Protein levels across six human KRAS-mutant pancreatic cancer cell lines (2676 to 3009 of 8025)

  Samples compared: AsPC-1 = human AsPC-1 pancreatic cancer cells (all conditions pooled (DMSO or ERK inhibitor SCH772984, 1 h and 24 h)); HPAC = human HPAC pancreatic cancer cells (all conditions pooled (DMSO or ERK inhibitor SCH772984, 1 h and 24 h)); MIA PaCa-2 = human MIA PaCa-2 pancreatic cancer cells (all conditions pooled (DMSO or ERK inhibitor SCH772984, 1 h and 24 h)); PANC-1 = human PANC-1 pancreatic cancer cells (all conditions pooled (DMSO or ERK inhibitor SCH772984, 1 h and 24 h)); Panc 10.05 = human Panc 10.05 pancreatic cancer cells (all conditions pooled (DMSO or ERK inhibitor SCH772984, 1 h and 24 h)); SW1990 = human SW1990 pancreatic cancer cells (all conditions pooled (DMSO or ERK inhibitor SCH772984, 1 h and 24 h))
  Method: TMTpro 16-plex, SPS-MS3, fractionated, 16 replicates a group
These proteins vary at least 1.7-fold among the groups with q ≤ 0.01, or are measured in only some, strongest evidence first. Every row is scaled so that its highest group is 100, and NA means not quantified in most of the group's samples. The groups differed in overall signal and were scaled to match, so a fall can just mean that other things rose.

gene	protein_id	description	AsPC-1	HPAC	MIA PaCa-2	PANC-1	Panc 10.05	SW1990
ERAP1	Q9NZ08	Endoplasmic reticulum aminopeptidase 1	97	100	10	37	64	23
JMY	Q8N9B5	Junction-mediating and -regulatory protein	39	19	100	10	14	11
ISCA2	Q86U28	Iron-sulfur cluster assembly 2 homolog, mitochondrial	10	32	37	11	74	100
MRPL40	Q9NQ50	Large ribosomal subunit protein mL40	100	62	17	10	58	10
PLEKHO2	Q8TD55	Pleckstrin homology domain-containing family O member 2	NA	17	10	55	NA	100
UQCRH/UQCRHL	P07919	Cytochrome b-c1 complex subunit 6, mitochondrial	31	14	17	100	10	34
ZNF8	P17098	Zinc finger protein 8	NA	100	83	10	18	88
NXN	Q6DKJ4	Nucleoredoxin	54	26	10	100	12	27
ATG13	O75143	Autophagy-related protein 13	100	59	33	98	77	10
CDCA2	Q69YH5	Cell division cycle-associated protein 2	48	65	91	10	10	100
SLC39A10	Q9ULF5	Zinc transporter ZIP10	71	16	100	28	10	36
SGPL1	O95470	Sphingosine-1-phosphate lyase 1	17	100	12	19	19	10
CKAP2L	Q8IYA6	Cytoskeleton-associated protein 2-like	27	NA	27	9	100	45
PATZ1	Q9HBE1	POZ-, AT hook-, and zinc finger-containing protein 1	15	100	NA	10	28	NA
SOX13	Q9UN79	Transcription factor SOX-13	44	24	NA	95	10	100
MRPL9	Q9BYD2	Large ribosomal subunit protein bL9m	17	17	21	10	100	20
STK39	Q9UEW8	STE20/SPS1-related proline-alanine-rich protein kinase	94	59	10	21	100	15
GEMIN2	O14893	Gem-associated protein 2	49	95	100	46	10	29
MAP3K21	Q5TCX8	Mitogen-activated protein kinase kinase kinase 21	NA	10	51	14	100	NA
MARS2	Q96GW9	Methionine--tRNA ligase, mitochondrial	22	19	100	26	38	10
CDCA5	Q96FF9	Sororin	25	60	68	100	6	33
POLA1	P09884	DNA polymerase alpha catalytic subunit	10	34	100	72	72	64
MAPRE3	Q9UPY8	Microtubule-associated protein RP/EB family member 3	32	100	23	54	53	10
TMEM128	Q5BJH2	Transmembrane protein 128	NA	10	NA	97	NA	100
TOR3A	Q9H497	Torsin-3A	16	100	66	37	13	10
CD68	P34810	Macrosialin	9	NA	NA	10	100	NA
CCNB2	O95067	G2/mitotic-specific cyclin-B2	10	18	67	70	100	42
GPR107	Q5VW38	Protein GPR107	100	10	35	13	70	70
RWDD1	Q9H446	RWD domain-containing protein 1	74	20	59	100	10	52
ALKBH8	Q96BT7	tRNA (carboxymethyluridine(34)-5-O)-methyltransferase ALKBH8	10	39	14	100	40	24
RASA2	Q15283	Ras GTPase-activating protein 2	10	100	86	27	65	55
CNOT8	Q9UFF9	CCR4-NOT transcription complex subunit 8	NA	86	20	100	67	10
SLC4A2	P04920	Anion exchange protein 2	52	42	35	100	16	10
RETREG2	Q8NC44	Reticulophagy regulator 2	63	56	13	100	31	10
TADA3	O75528	Transcriptional adapter 3	45	62	41	100	43	10
CRELD2	Q6UXH1	Protein disulfide isomerase CRELD2	25	45	34	10	19	100
DLGAP5	Q15398	Disks large-associated protein 5	10	40	94	27	48	100
BIRC2	Q13490	Baculoviral IAP repeat-containing protein 2	52	69	24	100	50	10
COA4	Q9NYJ1	Cytochrome c oxidase assembly factor 4 homolog, mitochondrial	16	22	97	100	10	25
AK4	P27144	Adenylate kinase 4, mitochondrial	72	18	73	10	31	100
BBX	Q8WY36	HMG box transcription factor BBX	10	100	25	16	87	91
SCRN3	Q0VDG4	Secernin-3	10	22	93	67	100	36
RBCK1	Q9BYM8	RanBP-type and C3HC4-type zinc finger-containing protein 1	100	36	42	30	10	91
CDC42EP1	Q00587	Cdc42 effector protein 1	10	27	89	43	100	62
AP1S1	P61966	AP-1 complex subunit sigma-1A	47	10	11	23	12	100
ATF2	P15336	Cyclic AMP-dependent transcription factor ATF-2	100	14	100	57	10	46
MME	P08473	Neprilysin	10	31	NA	NA	NA	100
PIGU	Q9H490	GPI-anchor transamidase component PIGU	30	43	10	16	100	55
RAB2B	Q8WUD1	Ras-related protein Rab-2B	24	28	10	18	64	100
REEP6	Q96HR9	Receptor expression-enhancing protein 6	70	100	49	10	57	26
CRYZ	Q08257	Quinone oxidoreductase	100	15	38	28	46	10
DDHD1	Q8NEL9	Phospholipase DDHD1	NA	10	100	11	82	33
ZNG1B/ZNG1A/ZNG1E/…	Q8IUF1	Zinc-regulated GTPase metalloprotein activator 1B	24	50	18	26	100	10
NOL3	O60936	Nucleolar protein 3	73	10	22	34	100	14
UPP1	Q16831	Uridine phosphorylase 1	100	10	11	29	12	23
LSM1	O15116	U6 snRNA-associated Sm-like protein LSm1	47	100	75	10	59	26
ELF3	P78545	ETS-related transcription factor Elf-3	70	100	NA	NA	40	8
ATP6V0A2	Q9Y487	V-type proton ATPase 116 kDa subunit a 2	36	10	100	37	22	10
TFE3	P19532	Transcription factor E3	10	17	57	26	100	42
EVI5	O60447	Ecotropic viral integration site 5 protein homolog	10	88	17	NA	75	100
RESF1	Q9HCM1	Retroelement silencing factor 1	100	NA	NA	NA	NA	10
PCBP1	Q15365	Poly(rC)-binding protein 1	39	13	42	10	17	100
CHMP1B	Q7LBR1	Charged multivesicular body protein 1b	25	35	10	25	100	34
RABEP1	Q15276	Rab GTPase-binding effector protein 1	27	17	96	100	10	24
RAB23	Q9ULC3	Ras-related protein Rab-23	10	35	60	100	50	69
C1orf174	Q8IYL3	UPF0688 protein C1orf174	18	96	36	100	10	73
TDP1	Q9NUW8	Tyrosyl-DNA phosphodiesterase 1	12	10	64	46	NA	100
ARSB	P15848	Arylsulfatase B	NA	NA	10	100	NA	NA
UBE2E2	Q96LR5	Ubiquitin-conjugating enzyme E2 E2	11	15	20	10	11	100
RALBP1	Q15311	RalA-binding protein 1	10	48	21	38	100	14
PARD3	Q8TEW0	Partitioning defective 3 homolog	100	10	45	35	29	69
XRCC3	O43542	DNA repair protein XRCC3	8	22	100	29	NA	NA
COL1A1	P02452	Collagen alpha-1(I) chain	NA	4	NA	100	NA	17
MFSD6	Q6ZSS7	Major facilitator superfamily domain-containing protein 6	55	100	10	NA	25	23
TIMM23/TIMM23B	O14925	Mitochondrial import inner membrane translocase subunit Tim23	56	44	44	100	35	10
VASP	P50552	Vasodilator-stimulated phosphoprotein	100	17	18	12	10	42
FRMD5	Q7Z6J6	FERM domain-containing protein 5	NA	100	10	80	58	67
OTUD6B	Q8N6M0	Deubiquitinase OTUD6B	27	23	10	53	100	59
TMEM87A	Q8NBN3	Transmembrane protein 87A	37	96	10	88	100	27
PLS3	P13797	Plastin-3	74	24	10	38	37	100
SNTB2	Q13425	Beta-2-syntrophin	10	20	69	67	50	100
XPO4	Q9C0E2	Exportin-4	22	12	27	21	100	10
PACSIN1	Q9BY11	Protein kinase C and casein kinase substrate in neurons protein 1	NA	NA	100	NA	10	18
PRNP	P04156	Major prion protein	60	34	48	100	10	66
UNK	Q9C0B0	RING finger protein unkempt homolog	10	100	51	39	22	89
AKAP17A	Q02040	A-kinase anchor protein 17A	15	17	100	15	10	24
POLR3D	P05423	DNA-directed RNA polymerase III subunit RPC4	42	10	69	100	84	34
OGFOD1	Q8N543	Prolyl 3-hydroxylase OGFOD1	10	26	83	100	59	69
XPR1	Q9UBH6	Solute carrier family 53 member 1	NA	10	100	60	16	47
GLA	P06280	Alpha-galactosidase A	39	37	100	67	10	16
LLPH	Q9BRT6	Protein LLP homolog	10	100	59	75	43	24
MT-ATP8	P03928	ATP synthase F(0) complex subunit 8	100	10	55	21	83	28
DENND4B	O75064	DENN domain-containing protein 4B	10	NA	20	24	80	100
ANKRD16	Q6P6B7	Ankyrin repeat domain-containing protein 16	10	NA	50	14	100	53
CHD2	O14647	Chromodomain-helicase-DNA-binding protein 2	89	100	11	43	22	10
ETS1	P14921	Protein C-ets-1	10	81	24	100	12	24
FAM98C	Q17RN3	Protein FAM98C	100	54	10	49	NA	19
BBLN	Q9BUW7	Bublin coiled-coil protein	27	58	100	NA	17	10
TCEA2	Q15560	Transcription elongation factor A protein 2	23	NA	11	64	10	100
CENPC	Q03188	Centromere protein C	10	100	24	27	10	29
TBP/TBPL2	P20226	TATA-box-binding protein	10	83	100	21	17	98
ISCA1	Q9BUE6	Iron-sulfur cluster assembly 1 homolog, mitochondrial	100	43	76	67	40	10
PIP4K2A	P48426	Phosphatidylinositol 5-phosphate 4-kinase type-2 alpha	100	49	13	69	10	58
THADA	Q6YHU6	tRNA (32-2'-O)-methyltransferase regulator THADA	10	45	100	93	53	45
RANBP10	Q6VN20	Ran-binding protein 10	17	16	100	10	17	78
OPLAH	O14841	5-oxoprolinase	100	99	50	51	10	55
ITPR3	Q14573	Inositol 1,4,5-trisphosphate-gated calcium channel ITPR3	100	79	10	37	59	29
IL13RA1	P78552	Interleukin-13 receptor subunit alpha-1	10	NA	38	100	NA	NA
SCAMP4	Q969E2	Secretory carrier-associated membrane protein 4	92	20	53	50	100	10
FTO	Q9C0B1	Alpha-ketoglutarate-dependent dioxygenase FTO	24	10	58	26	100	38
GLG1	Q92896	Golgi apparatus protein 1	100	46	40	10	35	51
CFL2	Q9Y281	Cofilin-2	10	11	65	93	62	100
SEMA7A	O75326	Semaphorin-7A	NA	100	10	NA	31	24
MACO1	Q8N5G2	Macoilin	90	67	10	98	21	100
FCHO2	Q0JRZ9	F-BAR domain only protein 2	95	47	10	23	100	21
PNMA2	Q9UL42	Paraneoplastic antigen Ma2	14	10	NA	16	NA	100
CEP250	Q9BV73	Centrosome-associated protein CEP250	10	35	100	28	15	84
GGACT	Q9BVM4	Gamma-glutamylaminecyclotransferase	100	10	63	NA	NA	NA
RELB	Q01201	Transcription factor RelB	10	37	36	100	26	67
ATL3	Q6DD88	Atlastin-3	100	54	10	73	95	34
ABCG1	P45844	ATP-binding cassette sub-family G member 1	100	6	NA	NA	NA	95
EPS8	Q12929	Epidermal growth factor receptor kinase substrate 8	77	100	NA	12	10	24
SRC	P12931	Proto-oncogene tyrosine-protein kinase Src	100	10	100	59	75	50
OXCT1	P55809	Succinyl-CoA:3-ketoacid coenzyme A transferase 1, mitochondrial	10	100	87	27	16	40
GAS2L1	Q99501	GAS2-like protein 1	NA	11	100	10	NA	50
APOE	P02649	Apolipoprotein E	51	10	26	100	10	21
POLR2K	P53803	DNA-directed RNA polymerases I, II, and III subunit RPABC4	10	100	NA	28	NA	30
ATP5MJ	P56378	ATP synthase F(0) complex subunit j, mitochondrial	22	19	100	10	26	14
TNFAIP1	Q13829	BTB/POZ domain-containing adapter for CUL3-mediated RhoA degradation protein 2	100	33	NA	NA	76	10
TMEM33	P57088	Transmembrane protein 33	28	21	10	12	100	16
EHF	Q9NZC4	ETS homologous factor	100	29	34	NA	73	10
RCC1L	Q96I51	RCC1-like G exchanging factor-like protein	100	30	57	51	41	10
UBN1	Q9NPG3	Ubinuclein-1	46	19	42	10	NA	100
TMEM126B	Q8IUX1	Complex I assembly factor TMEM126B, mitochondrial	10	22	44	46	25	100
MOSPD2	Q8NHP6	Motile sperm domain-containing protein 2	76	10	100	21	67	54
PJA1	Q8NG27	E3 ubiquitin-protein ligase Praja-1	10	NA	100	NA	NA	15
CHPF	Q8IZ52	Chondroitin sulfate synthase 2	100	NA	26	13	10	11
CDK11A	Q9UQ88	Cyclin-dependent kinase 11A	14	16	52	100	NA	10
NPEPL1	Q8NDH3	Probable aminopeptidase NPEPL1	56	10	100	50	31	56
ASNSD1	Q9NWL6	Asparagine synthetase domain-containing protein 1	10	NA	24	100	17	37
PIEZO1	Q92508	Piezo-type mechanosensitive ion channel component 1	10	94	100	NA	19	49
COX16	Q9P0S2	Cytochrome c oxidase assembly protein COX16 homolog, mitochondrial	61	10	11	100	19	33
TBC1D17	Q9HA65	TBC1 domain family member 17	100	22	10	11	24	23
CWF19L2	Q2TBE0	CWF19-like protein 2	10	16	31	25	33	100
PFKFB2	O60825	6-phosphofructo-2-kinase/fructose-2,6-bisphosphatase 2	38	68	10	37	100	49
MRM3	Q9HC36	rRNA methyltransferase 3, mitochondrial	16	10	100	29	15	25
TNRC18	O15417	Trinucleotide repeat-containing gene 18 protein	44	10	16	73	94	100
PBRM1	Q86U86	Protein polybromo-1	61	82	43	13	10	100
NMT2	O60551	Glycylpeptide N-tetradecanoyltransferase 2	65	10	100	18	19	61
GPX8	Q8TED1	Probable glutathione peroxidase 8	45	41	10	47	79	100
PHKG2	P15735	Phosphorylase b kinase gamma catalytic chain, liver/testis isoform	23	10	18	16	100	12
ALKBH1	Q13686	Nucleic acid dioxygenase ALKBH1	10	54	56	21	100	80
STK25	O00506	Serine/threonine-protein kinase 25	50	83	10	26	100	37
FHIP2B	Q86V87	FHF complex subunit HOOK-interacting protein 2B	18	NA	100	36	NA	10
SPPL2A	Q8TCT8	Signal peptide peptidase-like 2A	20	80	49	100	NA	10
SERPINB5	P36952	Serpin B5	76	96	NA	NA	10	100
DNAAF5	Q86Y56	Dynein axonemal assembly factor 5	10	24	38	62	100	35
MAP4K5	Q9Y4K4	Mitogen-activated protein kinase kinase kinase kinase 5	31	57	100	10	62	60
PANX1	Q96RD7	Pannexin-1	13	10	13	100	31	50
TRIM32	Q13049	E3 ubiquitin-protein ligase TRIM32	10	64	100	30	87	18
L3MBTL2	Q969R5	Lethal(3)malignant brain tumor-like protein 2	14	NA	38	44	100	10
CHP1	Q99653	Calcineurin B homologous protein 1	100	73	74	43	10	61
ADARB1	P78563	Double-stranded RNA-specific editase 1	NA	NA	100	11	NA	10
BCKDK	O14874	Branched-chain alpha-ketoacid dehydrogenase kinase	46	10	100	37	28	51
RAP1GAP2	Q684P5	Rap1 GTPase-activating protein 2	100	14	NA	26	26	10
ADAT3	Q96EY9	Probable inactive tRNA-specific adenosine deaminase-like protein 3	32	52	100	10	NA	21
MST1R	Q04912	Macrophage-stimulating protein receptor	44	100	NA	NA	27	10
BCL2L12	Q9HB09	Bcl-2-like protein 12	100	35	13	10	24	30
PEX7	O00628	Peroxisomal targeting signal 2 receptor	100	NA	9	48	NA	16
TPBG	Q13641	Trophoblast glycoprotein	10	100	27	88	59	74
GTF2E1	P29083	General transcription factor IIE subunit 1	100	29	19	70	10	35
HEATR3	Q7Z4Q2	HEAT repeat-containing protein 3	21	10	100	13	82	33
WRAP53	Q9BUR4	Telomerase Cajal body protein 1	28	25	100	57	25	10
UAP1	Q16222	UDP-N-acetylhexosamine pyrophosphorylase	10	21	71	53	46	100
CLDND1	Q9NY35	Claudin domain-containing protein 1	100	24	11	10	19	52
XPC	Q01831	DNA repair protein complementing XP-C cells	62	100	60	19	10	28
TAX1BP3	O14907	Tax1-binding protein 3	72	84	100	83	10	29
MOCS2	O96007	Molybdopterin synthase catalytic subunit	100	10	46	34	60	12
PSMG4	Q5JS54	Proteasome assembly chaperone 4	100	12	34	30	83	10
LPCAT1	Q8NF37	Lysophosphatidylcholine acyltransferase 1	18	100	66	42	28	10
SNX8	Q9Y5X2	Sorting nexin-8	100	26	11	68	44	57
RTN4IP1	Q8WWV3	NAD(P)H oxidoreductase RTN4IP1, mitochondrial	49	11	53	100	15	12
CCP110	O43303	Centriolar coiled-coil protein of 110 kDa	NA	NA	16	100	11	26
PPIP5K1	Q6PFW1	Inositol hexakisphosphate and diphosphoinositol-pentakisphosphate kinase 1	73	16	19	15	11	100
WDR45B	Q5MNZ6	WD repeat domain phosphoinositide-interacting protein 3	11	96	100	88	51	37
PRELID1	Q9Y255	PRELI domain-containing protein 1, mitochondrial	11	NA	12	100	NA	NA
CENPX	A8MT69	Centromere protein X	NA	100	NA	5	NA	NA
SYTL2	Q9HCH5	Synaptotagmin-like protein 2	12	32	100	11	NA	NA
CAMK2N1	Q7Z7J9	Calcium/calmodulin-dependent protein kinase II inhibitor 1	51	100	NA	NA	NA	11
RAB11FIP1	Q6WKZ4	Rab11 family-interacting protein 1	100	62	11	11	63	48
IRF6	O14896	Interferon regulatory factor 6	NA	11	NA	NA	20	100
CRYBG1	Q9Y4K1	Beta/gamma crystallin domain-containing protein 1	71	11	NA	100	33	44
PRR12	Q9ULL5	Proline-rich protein 12	11	100	18	18	43	36
ZNF579	Q8NAF0	Zinc finger protein 579	11	16	100	95	23	38
CFAP298	P57076	Cilia- and flagella-associated protein 298	14	17	100	67	11	50
SWAP70	Q9UH65	Switch-associated protein 70	29	39	11	100	17	38
HMGN3	Q15651	High mobility group nucleosome-binding domain-containing protein 3	11	48	52	80	100	34
DZIP3	Q86Y13	E3 ubiquitin-protein ligase DZIP3	NA	11	NA	100	NA	NA
CD9	P21926	CD9 antigen	34	100	34	11	36	39
GPS2	Q13227	G protein pathway suppressor 2	15	100	55	76	30	11
KIAA1143	Q96AT1	Uncharacterized protein KIAA1143	74	80	100	49	11	84
CADM2	Q8N3J6	Cell adhesion molecule 2	NA	8	100	NA	NA	NA
UEVLD	Q8IX04	Ubiquitin-conjugating enzyme E2 variant 3	59	11	32	100	98	60
SELENOO	Q9BVL4	Protein adenylyltransferase SelO, mitochondrial	35	82	36	100	11	36
COX18	Q8N8Q8	Cytochrome c oxidase assembly protein COX18, mitochondrial	11	11	100	12	14	NA
PHC2	Q8IXK0	Polyhomeotic-like protein 2	82	73	11	87	74	100
TTC17	Q96AE7	Tetratricopeptide repeat protein 17	22	20	11	47	100	36
FAM118A	Q9NWS6	Protein FAM118A	NA	100	24	NA	NA	11
CYB5B	O43169	Cytochrome b5 type B	100	31	35	30	28	11
NEURL4	Q96JN8	Neuralized-like protein 4	11	11	61	49	100	31
MRPL43	Q8N983	Large ribosomal subunit protein mL43	47	24	22	15	11	100
TOP3A	Q13472	DNA topoisomerase 3-alpha	20	36	100	92	27	11
KHNYN	O15037	Protein KHNYN	56	20	100	24	11	19
APBB2	Q92870	Amyloid beta precursor protein binding family B member 2	92	11	53	62	100	48
DDT/DDTL	P30046	D-dopachrome decarboxylase	44	37	100	53	11	78
SYTL1	Q8IYJ3	Synaptotagmin-like protein 1	11	34	NA	NA	NA	100
MGAT5	Q09328	Alpha-1,6-mannosylglycoprotein 6-beta-N-acetylglucosaminyltransferase A	11	39	47	36	11	100
NOL10	Q9BSC4	Nucleolar protein 10	24	26	38	25	11	100
CDIPT	O14735	CDP-diacylglycerol--inositol 3-phosphatidyltransferase	100	12	23	NA	11	67
ATRIP	Q8WXE1	ATR-interacting protein	26	100	24	11	11	37
PRR3	P79522	Proline-rich protein 3	NA	NA	15	11	NA	100
PPP2R2D	Q66LE6	Serine/threonine-protein phosphatase 2A 55 kDa regulatory subunit B delta isoform	30	40	11	100	NA	96
ACTR6	Q9GZN1	Actin-related protein 6	38	11	100	40	35	57
BRAP	Q7Z569	BRCA1-associated protein	100	11	50	20	53	20
MAK16	Q9BXY0	Protein MAK16 homolog	100	11	56	31	20	38
GORAB	Q5T7V8	RAB6-interacting golgin	100	21	11	20	53	27
RILP	Q96NA2	Rab-interacting lysosomal protein	11	NA	NA	34	NA	100
SMAD1	Q15797	Mothers against decapentaplegic homolog 1	11	100	100	91	NA	11
BDH2	Q9BUT1	Dehydrogenase/reductase SDR family member 6	26	100	28	11	NA	NA
CTDSPL2	Q05D32	CTD small phosphatase-like protein 2	11	43	72	36	100	71
ELAC1	Q9H777	Zinc phosphodiesterase ELAC protein 1	9	NA	100	NA	NA	NA
EGFR	P00533	Epidermal growth factor receptor	100	21	11	26	26	30
LTV1	Q96GA3	Protein LTV1 homolog	11	26	60	100	25	34
NDRG3	Q9UGV2	Protein NDRG3	19	34	11	100	29	20
PCMT1	P22061	Protein-L-isoaspartate(D-aspartate) O-methyltransferase	100	44	73	83	11	100
ZNF460	Q14592	Zinc finger protein 460	NA	22	74	11	18	100
ARPP19	P56211	cAMP-regulated phosphoprotein 19	11	41	81	79	100	12
MDC1	Q14676	Mediator of DNA damage checkpoint protein 1	11	28	38	100	48	75
CD63	P08962	CD63 antigen	100	85	16	98	11	83
LAMB2	P55268	Laminin subunit beta-2	NA	9	NA	38	NA	100
NEXN	Q0ZGT2	Nexilin	NA	NA	11	100	NA	21
IRAK4	Q9NWZ3	Interleukin-1 receptor-associated kinase 4	100	11	NA	16	12	51
PIGG	Q5H8A4	GPI ethanolamine phosphate transferase 2, catalytic subunit	41	100	63	11	12	33
TMEM147	Q9BVK8	BOS complex subunit TMEM147	11	99	NA	100	23	47
TMEM9	Q9P0T7	Proton-transporting V-type ATPase complex assembly regulator TMEM9	11	35	29	100	28	61
DIAPH2	O60879	Protein diaphanous homolog 2	100	50	55	96	14	11
IGSF8	Q969P0	Immunoglobulin superfamily member 8	20	59	NA	11	NA	100
OSTC	Q9NRP0	Oligosaccharyltransferase complex subunit OSTC	81	100	62	28	30	11
PHF2	O75151	Lysine-specific demethylase PHF2	11	100	45	14	90	70
CISD1	Q9NZ45	CDGSH iron-sulfur domain-containing protein 1	100	11	21	33	18	51
IQGAP2	Q13576	Ras GTPase-activating-like protein IQGAP2	NA	NA	100	NA	11	NA
ACOX1	Q15067	Peroxisomal acyl-coenzyme A oxidase 1	82	100	57	57	11	33
PPP3CA	Q08209	Protein phosphatase 3 catalytic subunit alpha	79	65	11	33	30	100
ZNF629	Q9UEG4	Zinc finger protein 629	17	17	100	11	35	21
CMC1	Q7Z7K0	COX assembly mitochondrial protein homolog	100	84	57	55	76	11
PRPF18	Q99633	Pre-mRNA-splicing factor 18	100	36	70	29	11	62
USP4	Q13107	Ubiquitin carboxyl-terminal hydrolase 4	82	40	100	94	11	75
PEX16	Q9Y5Y5	Peroxisomal membrane protein PEX16	100	11	35	13	43	48
CBX4	O00257	E3 SUMO-protein ligase CBX4	72	64	38	47	11	100
AMPD2	Q01433	AMP deaminase 2	81	31	100	34	11	81
RNPS1	Q15287	RNA-binding protein with serine-rich domain 1	55	11	30	26	26	100
SVIP	Q8NHG7	Small VCP/p97-interacting protein	11	50	NA	28	50	100
PCIF1	Q9H4Z3	mRNA (2'-O-methyladenosine-N(6)-)-methyltransferase	100	37	27	25	11	84
IRF9	Q00978	Interferon regulatory factor 9	13	21	11	NA	100	45
ARHGAP5	Q13017	Rho GTPase-activating protein 5	11	45	100	17	31	23
TXNRD3	Q86VQ6	Thioredoxin reductase 3	NA	NA	100	26	27	11
CEP78	Q5JTW2	Centrosomal protein of 78 kDa	NA	NA	100	NA	13	11
NHSL3	Q9P206	NHS-like protein 3	47	100	NA	11	39	14
H1-5	P16401	Histone H1.5	100	26	82	85	34	11
NIBAN1	Q9BZQ8	Protein Niban 1	57	99	19	11	48	100
SIK3	Q9Y2K2	Serine/threonine-protein kinase SIK3	45	47	50	100	21	11
BTF3L4	Q96K17	Transcription factor BTF3 homolog 4	11	70	22	59	100	39
DHX34	Q14147	Probable ATP-dependent RNA helicase DHX34	61	13	100	44	11	31
HTATSF1	O43719	17S U2 SnRNP complex component HTATSF1	100	68	81	60	11	76
BCL2L2	Q92843	Bcl-2-like protein 2	NA	11	NA	NA	NA	100
NDUFB7	P17568	NADH dehydrogenase [ubiquinone] 1 beta subcomplex subunit 7	77	56	11	100	49	13
KCMF1	Q9P0J7	E3 ubiquitin-protein ligase KCMF1	44	26	11	46	100	11
EXOSC4	Q9NPD3	Exosome complex component RRP41	38	11	50	12	100	29
CYP4F12	Q9HCS2	Cytochrome P450 4F12	34	74	11	NA	100	NA
LRRC42	Q9Y546	Leucine-rich repeat-containing protein 42	11	59	22	82	85	100
TMEM259	Q4ZIN3	Membralin	100	41	41	11	55	38
DVL3	Q92997	Segment polarity protein dishevelled homolog DVL-3	25	100	NA	11	46	19
COX4I1	P13073	Cytochrome c oxidase subunit 4 isoform 1, mitochondrial	31	14	19	34	100	11
HSDL1	Q3SXM5	Inactive hydroxysteroid dehydrogenase-like protein 1	44	11	100	18	80	48
BTN3A3	O00478	Butyrophilin subfamily 3 member A3	7	NA	NA	NA	NA	100
GPR180	Q86V85	Integral membrane protein GPR180	11	90	18	45	NA	100
LARP6	Q9BRS8	La-related protein 6	11	NA	65	100	NA	13
IGF2R	P11717	Cation-independent mannose-6-phosphate receptor	35	11	42	100	11	26
GPR39	O43194	G-protein coupled receptor 39	21	100	NA	11	74	22
MRPS28	Q9Y2Q9	Small ribosomal subunit protein bS1m	11	35	33	100	12	27
XPO6	Q96QU8	Exportin-6	22	11	44	100	88	55
STAT3	P40763	Signal transducer and activator of transcription 3	11	56	54	100	60	58
TSC2	P49815	Tuberin	38	39	23	35	11	100
TDRKH	Q9Y2W6	Tudor and KH domain-containing protein	NA	11	100	89	16	41
RAMAC/RAMACL	Q9BTL3	RNA guanine-N7 methyltransferase activating subunit	82	11	15	15	78	100
NGRN	Q9NPE2	Neugrin	37	21	11	100	15	24
NCOR2	Q9Y618	Nuclear receptor corepressor 2	49	73	11	43	38	100
MAF1	Q9H063	Repressor of RNA polymerase III transcription MAF1 homolog	100	14	11	15	NA	NA
HYCC1	Q9BYI3	Hyccin	NA	NA	73	21	11	100
STK10	O94804	Serine/threonine-protein kinase 10	73	11	19	38	25	100
MAP9	Q49MG5	Microtubule-associated protein 9	56	11	49	30	13	100
PRKAA2	P54646	5'-AMP-activated protein kinase catalytic subunit alpha-2	11	NA	NA	100	NA	NA
TMEM38B	Q9NVV0	Trimeric intracellular cation channel type B	23	48	19	23	100	11
PXK	Q7Z7A4	PX domain-containing protein kinase-like protein	14	NA	11	100	13	12
PGM5	Q15124	Phosphoglucomutase-like protein 5	12	11	NA	NA	NA	100
AURKA	O14965	Aurora kinase A	54	41	72	100	11	65
COQ5	Q5HYK3	2-methoxy-6-polyprenyl-1,4-benzoquinol methylase, mitochondrial	37	56	100	55	36	11
PHLDB1	Q86UU1	Pleckstrin homology-like domain family B member 1	12	11	18	61	48	100
SMAP2	Q8WU79	Stromal membrane-associated protein 2	11	24	57	100	NA	16
SSX2IP	Q9Y2D8	Afadin- and alpha-actinin-binding protein	NA	NA	100	57	NA	11
PTBP3	O95758	Polypyrimidine tract-binding protein 3	11	100	16	36	73	16
FADS1	O60427	Acyl-CoA (8-3)-desaturase	NA	11	20	100	13	36
TP53I11	O14683	Tumor protein p53-inducible protein 11	NA	69	11	100	NA	76
SENP6	Q9GZR1	Sentrin-specific protease 6	NA	NA	100	73	82	11
MINDY3	Q9H8M7	Ubiquitin carboxyl-terminal hydrolase MINDY-3	100	16	81	52	11	18
SPNS2	Q8IVW8	Sphingosine-1-phosphate transporter SPNS2	8	100	NA	NA	NA	NA
VEZT	Q9HBM0	Vezatin	96	33	11	41	100	24
ANTXR2	P58335	Anthrax toxin receptor 2	100	64	38	12	11	11
ADGRL2	O95490	Adhesion G protein-coupled receptor L2	NA	NA	NA	100	NA	11
SARM1	Q6SZW1	NAD(+) hydrolase SARM1	NA	NA	100	11	NA	NA
UQCC1	Q9NVA1	Ubiquinol-cytochrome c reductase complex assembly factor 1	87	11	16	98	22	100
TFAM	Q00059	Transcription factor A, mitochondrial	30	18	100	53	11	16
RHPN2	Q8IUC4	Rhophilin-2	13	59	11	100	35	17
PTMA	P06454	Prothymosin alpha	98	100	39	38	11	35
BCL2L1	Q07817	Bcl-2-like protein 1	53	11	19	13	28	100
TIMP2	P16035	Metalloproteinase inhibitor 2	100	51	37	NA	11	47
CNNM3	Q8NE01	Metal transporter CNNM3	100	16	13	11	17	36
NT5C2	P49902	Cytosolic purine 5'-nucleotidase	12	100	11	24	62	14
CERS5	Q8N5B7	Ceramide synthase 5	70	54	97	83	100	11
WBP2	Q969T9	WW domain-binding protein 2	33	31	14	83	100	11
DDAH2	O95865	Putative hydrolase DDAH2	49	11	13	48	51	100
TRAPPC2B/TRAPPC2	P0DI82	Trafficking protein particle complex subunit 2B	11	100	34	45	21	NA
HPS3	Q969F9	BLOC-2 complex member HPS3	16	17	30	100	23	11
TAF2	Q6P1X5	Transcription initiation factor TFIID subunit 2	13	11	100	29	51	22